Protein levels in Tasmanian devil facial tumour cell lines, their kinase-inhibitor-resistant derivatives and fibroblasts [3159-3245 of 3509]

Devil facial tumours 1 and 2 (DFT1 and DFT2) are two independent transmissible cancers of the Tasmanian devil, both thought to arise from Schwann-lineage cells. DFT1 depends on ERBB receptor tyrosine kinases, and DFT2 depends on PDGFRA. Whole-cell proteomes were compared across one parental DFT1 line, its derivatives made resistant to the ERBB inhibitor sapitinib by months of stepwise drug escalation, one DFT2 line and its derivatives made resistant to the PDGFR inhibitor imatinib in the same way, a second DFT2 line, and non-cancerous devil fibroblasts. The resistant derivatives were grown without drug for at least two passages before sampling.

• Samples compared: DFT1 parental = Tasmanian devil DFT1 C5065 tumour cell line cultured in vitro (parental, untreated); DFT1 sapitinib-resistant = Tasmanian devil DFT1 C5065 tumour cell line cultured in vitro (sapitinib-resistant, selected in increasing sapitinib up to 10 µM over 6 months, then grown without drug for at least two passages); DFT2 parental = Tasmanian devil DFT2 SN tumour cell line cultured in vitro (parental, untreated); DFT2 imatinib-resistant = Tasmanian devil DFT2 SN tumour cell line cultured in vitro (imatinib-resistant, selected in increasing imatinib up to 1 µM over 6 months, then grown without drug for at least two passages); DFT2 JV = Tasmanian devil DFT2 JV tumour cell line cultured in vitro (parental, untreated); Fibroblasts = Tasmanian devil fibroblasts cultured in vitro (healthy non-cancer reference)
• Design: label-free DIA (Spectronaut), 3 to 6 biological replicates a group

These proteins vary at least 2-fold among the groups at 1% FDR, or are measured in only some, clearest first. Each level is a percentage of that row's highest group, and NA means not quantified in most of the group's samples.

• SLC23A2 – Solute carrier family 23 member 2	DFT1 parental = 33, DFT1 sapitinib-resistant = 67, DFT2 parental = 50, DFT2 imatinib-resistant = 59, DFT2 JV = 100, Fibroblasts = 97
• R3HDM4 – R3H domain-containing protein	DFT1 parental = 37, DFT1 sapitinib-resistant = 50, DFT2 parental = 41, DFT2 imatinib-resistant = 40, DFT2 JV = 40, Fibroblasts = 100
• MTMR3 – Phosphatidylinositol-3-phosphate phosphatase	DFT1 parental = 100, DFT1 sapitinib-resistant = 100, DFT2 parental = 43, DFT2 imatinib-resistant = 55, DFT2 JV = 33, Fibroblasts = 69
• TRMT61B – tRNA (adenine(58)-N(1))-methyltransferase	DFT1 parental = 86, DFT1 sapitinib-resistant = 100, DFT2 parental = 53, DFT2 imatinib-resistant = 66, DFT2 JV = 46, Fibroblasts = 55
• CAPN7 – Calpain catalytic domain-containing protein	DFT1 parental = 42, DFT1 sapitinib-resistant = 47, DFT2 parental = 86, DFT2 imatinib-resistant = 95, DFT2 JV = 79, Fibroblasts = 100
• STXBP4 – Syntaxin binding protein 4	DFT1 parental = 55, DFT1 sapitinib-resistant = 49, DFT2 parental = 100, DFT2 imatinib-resistant = 92, DFT2 JV = 88, Fibroblasts = 80
• SCAPER – S-phase cyclin A associated protein in the ER	DFT1 parental = 94, DFT1 sapitinib-resistant = 100, DFT2 parental = 41, DFT2 imatinib-resistant = 57, DFT2 JV = 50, Fibroblasts = 75
• GYPC – Neurexin/syndecan/glycophorin C domain-containing protein	DFT1 parental = 85, DFT1 sapitinib-resistant = 65, DFT2 parental = 61, DFT2 imatinib-resistant = 85, DFT2 JV = 100, Fibroblasts = 33
• PLEKHA8 – Pleckstrin homology domain-containing family A member 8	DFT1 parental = 67, DFT1 sapitinib-resistant = 74, DFT2 parental = 54, DFT2 imatinib-resistant = 56, DFT2 JV = 48, Fibroblasts = 100
• TBC1D32 – TBC1 domain family member 32	DFT1 parental = 55, DFT1 sapitinib-resistant = 34, DFT2 parental = 100, DFT2 imatinib-resistant = 82, DFT2 JV = 87, Fibroblasts = 98
• ZNF318 – Zinc finger protein 318	DFT1 parental = 100, DFT1 sapitinib-resistant = 89, DFT2 parental = 61, DFT2 imatinib-resistant = 67, DFT2 JV = 59, Fibroblasts = 42
• STARD4 – START domain-containing protein	DFT1 parental = 47, DFT1 sapitinib-resistant = 60, DFT2 parental = 56, DFT2 imatinib-resistant = 100, DFT2 JV = 61, Fibroblasts = 91
• LOC100913406 – Beta-galactosidase	DFT1 parental = 100, DFT1 sapitinib-resistant = 42, DFT2 parental = NA, DFT2 imatinib-resistant = NA, DFT2 JV = NA, Fibroblasts = NA
• R3HDM2 – R3H domain containing 2	DFT1 parental = 83, DFT1 sapitinib-resistant = 90, DFT2 parental = 81, DFT2 imatinib-resistant = 100, DFT2 JV = 76, Fibroblasts = 47
• KIF26B – Kinesin family member 26B	DFT1 parental = 100, DFT1 sapitinib-resistant = 58, DFT2 parental = 45, DFT2 imatinib-resistant = 51, DFT2 JV = 43, Fibroblasts = 36
• A0A7N4P5L0 – Clathrin/coatomer adaptor adaptin-like N-terminal domain-containing protein	DFT1 parental = 48, DFT1 sapitinib-resistant = 68, DFT2 parental = 92, DFT2 imatinib-resistant = 92, DFT2 JV = 100, Fibroblasts = 40
• PPP2R5B – Serine/threonine-protein phosphatase 2A 56 kDa regulatory subunit	DFT1 parental = 39, DFT1 sapitinib-resistant = 60, DFT2 parental = 53, DFT2 imatinib-resistant = 38, DFT2 JV = 60, Fibroblasts = 100
• RNF121 – RING-type domain-containing protein	DFT1 parental = 97, DFT1 sapitinib-resistant = 97, DFT2 parental = 40, DFT2 imatinib-resistant = 50, DFT2 JV = 70, Fibroblasts = 100
• OBI1 – ORC ubiquitin ligase 1	DFT1 parental = 43, DFT1 sapitinib-resistant = 38, DFT2 parental = 77, DFT2 imatinib-resistant = 100, DFT2 JV = 56, Fibroblasts = 59
• NUP210 – BIG2 domain-containing protein	DFT1 parental = 55, DFT1 sapitinib-resistant = 52, DFT2 parental = 34, DFT2 imatinib-resistant = 54, DFT2 JV = 35, Fibroblasts = 100
• SRSF12 – Serine and arginine rich splicing factor 12	DFT1 parental = 52, DFT1 sapitinib-resistant = 49, DFT2 parental = 59, DFT2 imatinib-resistant = 64, DFT2 JV = 82, Fibroblasts = 100
• TYK2 – Tyrosine-protein kinase	DFT1 parental = 100, DFT1 sapitinib-resistant = 81, DFT2 parental = 46, DFT2 imatinib-resistant = 41, DFT2 JV = 60, Fibroblasts = 42
• VBP1 – Prefoldin subunit 3	DFT1 parental = 74, DFT1 sapitinib-resistant = 77, DFT2 parental = 60, DFT2 imatinib-resistant = 33, DFT2 JV = 42, Fibroblasts = 100
• CHAF1B – Chromatin assembly factor 1 subunit B	DFT1 parental = 56, DFT1 sapitinib-resistant = 59, DFT2 parental = 100, DFT2 imatinib-resistant = 97, DFT2 JV = 87, Fibroblasts = 44
• NSMAF – Neutral sphingomyelinase activation associated factor	DFT1 parental = 65, DFT1 sapitinib-resistant = 69, DFT2 parental = 75, DFT2 imatinib-resistant = 100, DFT2 JV = 61, Fibroblasts = 49
• LRRC8E – Leucine rich repeat containing 8 VRAC subunit E	DFT1 parental = 88, DFT1 sapitinib-resistant = 100, DFT2 parental = NA, DFT2 imatinib-resistant = NA, DFT2 JV = NA, Fibroblasts = 33
• PLA2G15 – Phospholipase A2 group XV	DFT1 parental = 69, DFT1 sapitinib-resistant = 72, DFT2 parental = 46, DFT2 imatinib-resistant = 45, DFT2 JV = 71, Fibroblasts = 100
• HLCS – BPL/LPL catalytic domain-containing protein	DFT1 parental = 53, DFT1 sapitinib-resistant = 46, DFT2 parental = 52, DFT2 imatinib-resistant = 65, DFT2 JV = 83, Fibroblasts = 100
• EGR3 – Early growth response 3	DFT1 parental = 78, DFT1 sapitinib-resistant = 100, DFT2 parental = 88, DFT2 imatinib-resistant = 33, DFT2 JV = NA, Fibroblasts = NA
• JCAD – Junctional cadherin 5 associated	DFT1 parental = 34, DFT1 sapitinib-resistant = 40, DFT2 parental = 83, DFT2 imatinib-resistant = 100, DFT2 JV = 54, Fibroblasts = 38
• NCAPD2 – Condensin complex subunit 1	DFT1 parental = 44, DFT1 sapitinib-resistant = 61, DFT2 parental = 100, DFT2 imatinib-resistant = 98, DFT2 JV = 99, Fibroblasts = 74
• VMP1 – Vacuole membrane protein 1	DFT1 parental = 60, DFT1 sapitinib-resistant = 51, DFT2 parental = 55, DFT2 imatinib-resistant = 43, DFT2 JV = 47, Fibroblasts = 100
• PYGL – Alpha-1,4 glucan phosphorylase	DFT1 parental = 49, DFT1 sapitinib-resistant = 54, DFT2 parental = 57, DFT2 imatinib-resistant = 43, DFT2 JV = 62, Fibroblasts = 100
• A0A7N4P1N5 – Small integral membrane protein 12	DFT1 parental = 83, DFT1 sapitinib-resistant = 100, DFT2 parental = 43, DFT2 imatinib-resistant = 43, DFT2 JV = 62, Fibroblasts = 62
• PIGN – GPI ethanolamine phosphate transferase 1	DFT1 parental = 48, DFT1 sapitinib-resistant = 46, DFT2 parental = 55, DFT2 imatinib-resistant = 63, DFT2 JV = 70, Fibroblasts = 100
• PHF3 – PHD finger protein 3	DFT1 parental = 100, DFT1 sapitinib-resistant = 90, DFT2 parental = 73, DFT2 imatinib-resistant = 89, DFT2 JV = 79, Fibroblasts = 47
• KLHL11 – Kelch like family member 11	DFT1 parental = 54, DFT1 sapitinib-resistant = 40, DFT2 parental = 53, DFT2 imatinib-resistant = 46, DFT2 JV = 47, Fibroblasts = 100
• RABAC1 – PRA1 family protein	DFT1 parental = 56, DFT1 sapitinib-resistant = 47, DFT2 parental = 48, DFT2 imatinib-resistant = 45, DFT2 JV = 48, Fibroblasts = 100
• ACAP3 – Arf-GAP with coiled-coil, ANK repeat and PH domain-containing protein	DFT1 parental = 41, DFT1 sapitinib-resistant = NA, DFT2 parental = 96, DFT2 imatinib-resistant = 99, DFT2 JV = 100, Fibroblasts = NA
• LOC100928618 – tRNA (uracil(54)-C(5))-methyltransferase	DFT1 parental = 82, DFT1 sapitinib-resistant = 69, DFT2 parental = 100, DFT2 imatinib-resistant = 95, DFT2 JV = 86, Fibroblasts = 37
• CMSS1 – Cms1 ribosomal small subunit homolog	DFT1 parental = 100, DFT1 sapitinib-resistant = 67, DFT2 parental = 51, DFT2 imatinib-resistant = 57, DFT2 JV = 57, Fibroblasts = 46
• SYNJ2BP – PDZ domain-containing protein	DFT1 parental = 100, DFT1 sapitinib-resistant = 86, DFT2 parental = 48, DFT2 imatinib-resistant = 56, DFT2 JV = 63, Fibroblasts = 60
• STK36 – Serine/threonine kinase 36	DFT1 parental = 94, DFT1 sapitinib-resistant = 100, DFT2 parental = 61, DFT2 imatinib-resistant = 94, DFT2 JV = 77, Fibroblasts = 42
• CWC15 – Spliceosome-associated protein CWC15 homolog	DFT1 parental = 100, DFT1 sapitinib-resistant = 77, DFT2 parental = 65, DFT2 imatinib-resistant = 61, DFT2 JV = 51, Fibroblasts = 45
• CCDC59 – Coiled-coil domain containing 59	DFT1 parental = 100, DFT1 sapitinib-resistant = 81, DFT2 parental = 42, DFT2 imatinib-resistant = 61, DFT2 JV = 41, Fibroblasts = 83
• GTPBP10 – GTP binding protein 10	DFT1 parental = 83, DFT1 sapitinib-resistant = 100, DFT2 parental = 73, DFT2 imatinib-resistant = 90, DFT2 JV = 63, Fibroblasts = 40
• JUND – JunD proto-oncogene, AP-1 transcription factor subunit	DFT1 parental = 83, DFT1 sapitinib-resistant = 49, DFT2 parental = 98, DFT2 imatinib-resistant = 66, DFT2 JV = 78, Fibroblasts = 100
• KLHL20 – Kelch like family member 20	DFT1 parental = 91, DFT1 sapitinib-resistant = 100, DFT2 parental = 48, DFT2 imatinib-resistant = 55, DFT2 JV = 56, Fibroblasts = 91
• TRIM36 – RING-type E3 ubiquitin transferase	DFT1 parental = 100, DFT1 sapitinib-resistant = 57, DFT2 parental = NA, DFT2 imatinib-resistant = NA, DFT2 JV = NA, Fibroblasts = 43
• CMC2 – COX assembly mitochondrial protein	DFT1 parental = 100, DFT1 sapitinib-resistant = 74, DFT2 parental = 49, DFT2 imatinib-resistant = 46, DFT2 JV = 48, Fibroblasts = 36
• PYGM – Alpha-1,4 glucan phosphorylase	DFT1 parental = 53, DFT1 sapitinib-resistant = 57, DFT2 parental = 74, DFT2 imatinib-resistant = 46, DFT2 JV = 55, Fibroblasts = 100
• DDX56 – ATP-dependent RNA helicase	DFT1 parental = 75, DFT1 sapitinib-resistant = 47, DFT2 parental = 64, DFT2 imatinib-resistant = 100, DFT2 JV = 55, Fibroblasts = 62
• FDPS – Farnesyl pyrophosphate synthase	DFT1 parental = 47, DFT1 sapitinib-resistant = 51, DFT2 parental = 100, DFT2 imatinib-resistant = 92, DFT2 JV = 79, Fibroblasts = 95
• N4BP1 – NEDD4 binding protein 1	DFT1 parental = 98, DFT1 sapitinib-resistant = 100, DFT2 parental = 71, DFT2 imatinib-resistant = 61, DFT2 JV = 64, Fibroblasts = 45
• CIAO3 – Cytosolic iron-sulfur assembly component 3	DFT1 parental = 45, DFT1 sapitinib-resistant = 41, DFT2 parental = 88, DFT2 imatinib-resistant = 58, DFT2 JV = 58, Fibroblasts = 100
• LMBRD1 – LMBR1 domain containing 1	DFT1 parental = 76, DFT1 sapitinib-resistant = 100, DFT2 parental = 70, DFT2 imatinib-resistant = 76, DFT2 JV = 84, Fibroblasts = 48
• POGZ – Pogo transposable element derived with ZNF domain	DFT1 parental = 100, DFT1 sapitinib-resistant = 75, DFT2 parental = 73, DFT2 imatinib-resistant = 79, DFT2 JV = 70, Fibroblasts = 47
• LOC100920026 – Zinc finger protein 420-like	DFT1 parental = 59, DFT1 sapitinib-resistant = 42, DFT2 parental = 88, DFT2 imatinib-resistant = 100, DFT2 JV = 69, Fibroblasts = 37
• MTPN – Myotrophin	DFT1 parental = 99, DFT1 sapitinib-resistant = 100, DFT2 parental = 51, DFT2 imatinib-resistant = 50, DFT2 JV = 45, Fibroblasts = 83
• FAHD2A – Fumarylacetoacetate hydrolase domain containing 2A	DFT1 parental = 72, DFT1 sapitinib-resistant = 58, DFT2 parental = 54, DFT2 imatinib-resistant = 57, DFT2 JV = 38, Fibroblasts = 100
• TRAF3IP1 – TRAF3 interacting protein 1	DFT1 parental = 100, DFT1 sapitinib-resistant = 81, DFT2 parental = 66, DFT2 imatinib-resistant = 59, DFT2 JV = 45, Fibroblasts = 48
• OGA – O-GlcNAcase	DFT1 parental = 47, DFT1 sapitinib-resistant = 57, DFT2 parental = 66, DFT2 imatinib-resistant = 56, DFT2 JV = 65, Fibroblasts = 100
• CDK5RAP1 – CDK5 regulatory subunit associated protein 1	DFT1 parental = 95, DFT1 sapitinib-resistant = 100, DFT2 parental = 83, DFT2 imatinib-resistant = 87, DFT2 JV = 62, Fibroblasts = 47
• CLTA – Clathrin light chain	DFT1 parental = 87, DFT1 sapitinib-resistant = 74, DFT2 parental = 68, DFT2 imatinib-resistant = 41, DFT2 JV = 79, Fibroblasts = 100
• LOC100922461 – Cytochrome c oxidase subunit 6B1	DFT1 parental = 43, DFT1 sapitinib-resistant = 45, DFT2 parental = 90, DFT2 imatinib-resistant = 60, DFT2 JV = 100, Fibroblasts = 94
• DR1 – Protein Dr1	DFT1 parental = 100, DFT1 sapitinib-resistant = 84, DFT2 parental = 57, DFT2 imatinib-resistant = 44, DFT2 JV = 67, Fibroblasts = 61
• ATP8A1 – Phospholipid-transporting ATPase	DFT1 parental = 91, DFT1 sapitinib-resistant = 68, DFT2 parental = 61, DFT2 imatinib-resistant = 51, DFT2 JV = 100, Fibroblasts = 37
• AUTS2 – Activator of transcription and developmental regulator AUTS2	DFT1 parental = 100, DFT1 sapitinib-resistant = 72, DFT2 parental = 59, DFT2 imatinib-resistant = 92, DFT2 JV = 49, Fibroblasts = 34
• MRPL54 – Large ribosomal subunit protein mL54	DFT1 parental = 39, DFT1 sapitinib-resistant = 55, DFT2 parental = 92, DFT2 imatinib-resistant = 84, DFT2 JV = 100, Fibroblasts = 81
• C1H18orf32 – CR032 protein	DFT1 parental = 87, DFT1 sapitinib-resistant = 85, DFT2 parental = 39, DFT2 imatinib-resistant = 45, DFT2 JV = 63, Fibroblasts = 100
• CEPT1 – Choline/ethanolamine phosphotransferase 1	DFT1 parental = 49, DFT1 sapitinib-resistant = 46, DFT2 parental = 68, DFT2 imatinib-resistant = 75, DFT2 JV = 87, Fibroblasts = 100
• LSM3 – U6 snRNA-associated Sm-like protein LSm3	DFT1 parental = 100, DFT1 sapitinib-resistant = 97, DFT2 parental = 81, DFT2 imatinib-resistant = 38, DFT2 JV = 87, Fibroblasts = 86
• LRRC57 – Leucine rich repeat containing 57	DFT1 parental = 42, DFT1 sapitinib-resistant = 36, DFT2 parental = 89, DFT2 imatinib-resistant = 54, DFT2 JV = 71, Fibroblasts = 100
• SERINC5 – Serine incorporator 5	DFT1 parental = 100, DFT1 sapitinib-resistant = 69, DFT2 parental = 42, DFT2 imatinib-resistant = 67, DFT2 JV = 51, Fibroblasts = NA
• ABCA3 – ABC transporter domain-containing protein	DFT1 parental = 100, DFT1 sapitinib-resistant = 99, DFT2 parental = NA, DFT2 imatinib-resistant = 36, DFT2 JV = NA, Fibroblasts = NA
• TTF2 – Transcription termination factor 2	DFT1 parental = 66, DFT1 sapitinib-resistant = 58, DFT2 parental = 41, DFT2 imatinib-resistant = 65, DFT2 JV = 50, Fibroblasts = 100
• BTF3 – Transcription factor BTF3	DFT1 parental = 49, DFT1 sapitinib-resistant = 49, DFT2 parental = 82, DFT2 imatinib-resistant = 100, DFT2 JV = 73, Fibroblasts = 86
• LOC105749401 – Ubiquitin-like protein 5	DFT1 parental = 43, DFT1 sapitinib-resistant = 50, DFT2 parental = 100, DFT2 imatinib-resistant = 84, DFT2 JV = 85, Fibroblasts = 46
• TMEM87B – Transmembrane protein 87B	DFT1 parental = 98, DFT1 sapitinib-resistant = 100, DFT2 parental = 48, DFT2 imatinib-resistant = 51, DFT2 JV = 67, Fibroblasts = 100
• KIF11 – Kinesin family member 11	DFT1 parental = 51, DFT1 sapitinib-resistant = 40, DFT2 parental = 70, DFT2 imatinib-resistant = 100, DFT2 JV = 72, Fibroblasts = 51
• SEC24A – SEC24 homolog A, COPII coat complex component	DFT1 parental = 51, DFT1 sapitinib-resistant = 52, DFT2 parental = 51, DFT2 imatinib-resistant = 51, DFT2 JV = 49, Fibroblasts = 100
• LMF2 – Lipase maturation factor	DFT1 parental = 55, DFT1 sapitinib-resistant = 49, DFT2 parental = 57, DFT2 imatinib-resistant = 47, DFT2 JV = 66, Fibroblasts = 100
• SESN3 – Sestrin 3	DFT1 parental = 44, DFT1 sapitinib-resistant = 61, DFT2 parental = 100, DFT2 imatinib-resistant = 53, DFT2 JV = 83, Fibroblasts = NA
• GK5 – Putative glycerol kinase 5	DFT1 parental = 100, DFT1 sapitinib-resistant = 96, DFT2 parental = 56, DFT2 imatinib-resistant = 62, DFT2 JV = 61, Fibroblasts = 44
• NAB1 – NGFI-A binding protein 1	DFT1 parental = 71, DFT1 sapitinib-resistant = 100, DFT2 parental = 37, DFT2 imatinib-resistant = NA, DFT2 JV = NA, Fibroblasts = 57
• RPS6KA2 – Ribosomal protein S6 kinase	DFT1 parental = 53, DFT1 sapitinib-resistant = 56, DFT2 parental = 40, DFT2 imatinib-resistant = 36, DFT2 JV = 67, Fibroblasts = 100
• POLR3C – DNA-directed RNA polymerase III subunit RPC3	DFT1 parental = 100, DFT1 sapitinib-resistant = 91, DFT2 parental = 67, DFT2 imatinib-resistant = 49, DFT2 JV = 57, Fibroblasts = 56